Rat left ventricular proteome at early and 4-hour time points after ischemia-reperfusion with or without ischemic preconditioning

The left anterior descending coronary artery of male Sprague-Dawley rats was tied off for 13.5 minutes and then reopened. In one arm this was preceded by ischemic preconditioning, two brief 5-minute cycles of occlusion and reperfusion that make the heart more tolerant of a later, longer ischemia. Left ventricular tissue was taken either at an early point, before the sustained ischemia, or 4 hours after reperfusion. In this model the preconditioned hearts become stunned (reversibly dysfunctional), while the non-preconditioned hearts develop necrosis.

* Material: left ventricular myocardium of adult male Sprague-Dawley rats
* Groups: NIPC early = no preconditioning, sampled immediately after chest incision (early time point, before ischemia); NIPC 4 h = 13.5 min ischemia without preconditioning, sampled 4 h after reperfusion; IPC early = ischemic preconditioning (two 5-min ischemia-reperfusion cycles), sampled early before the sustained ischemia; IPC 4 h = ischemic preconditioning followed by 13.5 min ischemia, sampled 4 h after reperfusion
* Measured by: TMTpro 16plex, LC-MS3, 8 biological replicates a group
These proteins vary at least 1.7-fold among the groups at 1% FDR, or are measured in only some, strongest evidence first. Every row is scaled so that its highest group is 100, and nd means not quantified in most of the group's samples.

| gene | name | NIPC early | NIPC 4 h | IPC early | IPC 4 h |
| --- | --- | --- | --- | --- | --- |
| S100a9 | Protein S100-A9 | 5 | 100 | 9 | 29 |
| Thbs1 | Thrombospondin 1 | 15 | 100 | 21 | 36 |
| Q7M075 | Glycoprotein IIb | 12 | 100 | 17 | 18 |
| S100a8 | Protein S100-A8 | 14 | 100 | 17 | 39 |
| Pf4 | Platelet factor 4 | 15 | 100 | 21 | 24 |
| E0A3N4 | Serpina3n-like protein | 23 | 100 | 27 | 53 |
| Fgg | Fibrinogen gamma chain | 24 | 100 | 27 | 32 |
| Fga | Fibrinogen alpha chain | 22 | 100 | 23 | 31 |
| Fgb | Fibrinogen beta chain | 21 | 100 | 20 | 25 |
| Itgb3 | Integrin beta | 21 | 100 | 28 | 29 |
| Fermt3 | FERM domain-containing kindlin 3 | 21 | 100 | 28 | 29 |
| Vtn | Vitronectin | 23 | 100 | 23 | 35 |
| Apoc1 | Apolipoprotein C-I | 26 | 100 | 33 | 38 |
| Plg | Plasminogen | 28 | 100 | 29 | 37 |
| Serpina10 | Protein Z-dependent protease inhibitor | 28 | 100 | 32 | 38 |
| Ngp | Neutrophilic granule protein | 18 | 100 | 20 | 39 |
| Hspa1a | Heat shock 70 kDa protein 1A | 36 | 100 | 33 | 62 |
| Gc | Vitamin D-binding protein | 33 | 100 | 37 | 49 |
| Cpb2 | Carboxypeptidase B2 | 33 | 100 | 37 | 42 |
| Agt | Angiotensinogen | 33 | 100 | 36 | 71 |
| LOC100361907 | Cfh protein | 39 | 100 | 37 | 47 |
| Apob | Apolipoprotein B-100 | 40 | 100 | 54 | 62 |
| C4a | Complement C4A | 36 | 100 | 37 | 44 |
| Coro1a | Coronin-1A | 33 | 100 | 39 | 47 |
| Clu | Clusterin | 39 | 100 | 37 | 57 |
| Fetub | Fetuin-B | 36 | 100 | 41 | 48 |
| F2 | Prothrombin | 34 | 100 | 35 | 41 |
| Apoh | Beta-2-glycoprotein 1 | 36 | 100 | 36 | 44 |
| Fn1 | Fibronectin | 39 | 100 | 42 | 44 |
| Apoc2 | Apolipoprotein C-II | 37 | 100 | 38 | 53 |
| Cfhr1 | Complement factor H-related 1 | 37 | 100 | 34 | 44 |
| Hpx | Hemopexin | 41 | 100 | 41 | 51 |
| Serping1 | Plasma protease C1 inhibitor | 40 | 100 | 40 | 53 |
| Apoe | Apolipoprotein E | 41 | 100 | 48 | 56 |
| Tubb1 | Tubulin beta chain | 39 | 100 | 50 | 45 |
| Igfals | Insulin-like growth factor-binding protein complex acid labile subunit | 48 | 100 | 39 | 56 |
| Serpina4 | Serpin family A member 4 | 39 | 100 | 44 | 53 |
| Cp | Ceruloplasmin | 41 | 100 | 44 | 52 |
| Cfi | Complement factor I | 36 | 100 | 49 | 53 |
| Q63581 | Cystatin kininogen-type domain-containing protein | 45 | 100 | 50 | 60 |
| A1m | Alpha-1-macroglobulin | 42 | 100 | 48 | 58 |
| Hrg | Histidine-rich glycoprotein | 39 | 100 | 44 | 47 |
| Serpina1 | Alpha-1-antiproteinase | 42 | 100 | 45 | 54 |
| Ahsg | Alpha-2-HS-glycoprotein | 39 | 100 | 42 | 46 |
| C9 | Complement component C9 | 46 | 100 | 47 | 58 |
| Itih3 | Inter-alpha-trypsin inhibitor heavy chain H3 | 42 | 100 | 42 | 47 |
| Orm1 | Alpha-1-acid glycoprotein | 38 | 100 | 53 | 75 |
| Cfh | Complement inhibitory factor H | 43 | 100 | 43 | 50 |
| C5 | Complement C5 | 46 | 100 | 48 | 53 |
| Itih4 | Inter alpha-trypsin inhibitor, heavy chain 4 | 46 | 100 | 46 | 56 |
| Saa4 | Serum amyloid A protein | 38 | 100 | 38 | 50 |
| Cfb | Complement factor B | 47 | 100 | 45 | 63 |
| Ndufb1 | NADH dehydrogenase [ubiquinone] 1 beta subcomplex subunit 1 | 54 | 96 | 100 | 80 |
| Igh-6 | Igh-6 protein | 37 | 100 | 36 | 49 |
| F13a1 | Protein-glutamine gamma-glutamyltransferase | 52 | 100 | 46 | 56 |
| Inhca | Similar to RIKEN cDNA 1300017J02 | 45 | 100 | 42 | 49 |
| Pon1 | Serum paraoxonase/arylesterase 1 | 38 | 100 | 39 | 56 |
| Serpina3k | Serine protease inhibitor A3K | 45 | 100 | 45 | 57 |
| Hbb | Hemoglobin subunit beta-1 | 41 | 100 | 58 | 75 |
| Ca2 | Carbonic anhydrase 2 | 46 | 100 | 59 | 72 |
| Mug1 | Murinoglobulin-1 | 43 | 100 | 47 | 61 |
| Afm | Afamin | 48 | 100 | 51 | 63 |
| Azgp1 | Alpha-2-glycoprotein 1, zinc | 42 | 100 | 42 | 57 |
| P02761 | Major urinary protein | 32 | 100 | 43 | 66 |
| Slc4a1 | Anion exchange protein | 43 | 100 | 57 | 72 |
| Hba-a3 | Hemoglobin alpha, adult chain 1 | 43 | 100 | 62 | 80 |
| Itih2 | Inter-alpha-trypsin inhibitor heavy chain 2 | 48 | 100 | 50 | 57 |
| Serpina6 | Corticosteroid-binding globulin | 50 | 100 | 46 | 58 |
| LOC299567 | LOC299567 protein | 43 | 100 | 48 | 52 |
| A1i3 | Alpha-1-inhibitor 3 | 38 | 100 | 39 | 53 |
| C1qb | Adiponectin a | 52 | 100 | 56 | 61 |
| LOC500183 | LOC500183 protein | 59 | 100 | 42 | 47 |
| ENSRNOG00000063148 | Ig-like domain-containing protein | 48 | 100 | 43 | 55 |
| Itih1 | Inter-alpha trypsin inhibitor, heavy chain 1 (Predicted), isoform CRA_a | 54 | 100 | 51 | 60 |
| C3 | Complement C3 | 48 | 100 | 46 | 56 |
| Epb42 | Protein-glutamine gamma-glutamyltransferase | 49 | 100 | 63 | 74 |
| Serpina3l | Ab1-021 | 50 | 100 | 46 | 56 |
| Pdk4 | Protein-serine/threonine kinase | 49 | 95 | 62 | 100 |
| Hbb-b1 | Beta-glo | 50 | 100 | 61 | 81 |
| Igh-1a | Ig gamma-2B chain C region | 43 | 100 | 50 | 61 |
| Stom | Stomatin | 54 | 100 | 56 | 58 |
| sap | Pentaxin | 46 | 100 | 52 | 68 |
| C8a | Complement C8 alpha chain | 50 | 100 | 49 | 52 |
| Slc43a1 | Solute carrier family 43 member 1 | 44 | 100 | 57 | 68 |
| Cpamd8 | C3 and PZP-like, alpha-2-macroglobulin domain-containing 8 | 53 | 100 | 54 | 58 |
| Ca1 | Carbonic anhydrase 1 | 52 | 100 | 66 | 83 |
| Ces1c | Carboxylesterase 1C | 44 | 100 | 46 | 55 |
| Apoa2 | Apolipoprotein A-II | 56 | 100 | 47 | 61 |
| Gsn | Gelsolin | 55 | 100 | 54 | 63 |
| Bpgm | Phosphoglycerate mutase | 52 | 100 | 54 | 70 |
| G6pdx | Glucose-6-phosphate 1-dehydrogenase | 57 | 100 | 59 | 67 |
| Pros1 | Vitamin K-dependent protein S | 49 | 100 | 83 | 58 |
| Hba-a2 | Globin c2 | 53 | 100 | 70 | 88 |
| Apoa4 | Apolipoprotein A-IV | 54 | 100 | 56 | 62 |
| Fcna | Ficolin (Collagen/fibrinogen domain containing) 1 | 53 | 100 | 50 | 60 |
| Apoa1 | Apolipoprotein A-I | 52 | 100 | 57 | 59 |
| Rac2 | Ras-related C3 botulinum toxin substrate 2 (Rho family, small GTP binding protein Rac2) | 49 | 100 | 61 | 67 |
| Trdn | Triadin | 52 | 86 | 100 | 86 |
| Rhd | Blood group Rh(D) polypeptide | 56 | 100 | 64 | 74 |
| Ttr | Transthyretin | 53 | 100 | 49 | 51 |
| F12 | Coagulation factor XII | 57 | 100 | 69 | 65 |
| Prodh1 | Proline dehydrogenase | 94 | 57 | 77 | 100 |

The proteins that vary most peak in non-preconditioned hearts 4 hours after reperfusion. They include fibrinogen chains, prothrombin, plasminogen, complement components and apolipoproteins from plasma, platelet proteins such as glycoprotein IIb, integrin beta-3, kindlin-3, platelet factor 4 and thrombospondin-1, and neutrophil proteins such as S100-A8, S100-A9 and neutrophilic granule protein, alongside the stress chaperone Hsp70 (Hspa1a). This fits plasma leakage, bleeding into the tissue and early leukocyte influx in reperfused, necrotic myocardium, so much of the signal reflects material entering the tissue rather than changes within cardiomyocytes. Preconditioned hearts at 4 hours show a much smaller rise in these proteins.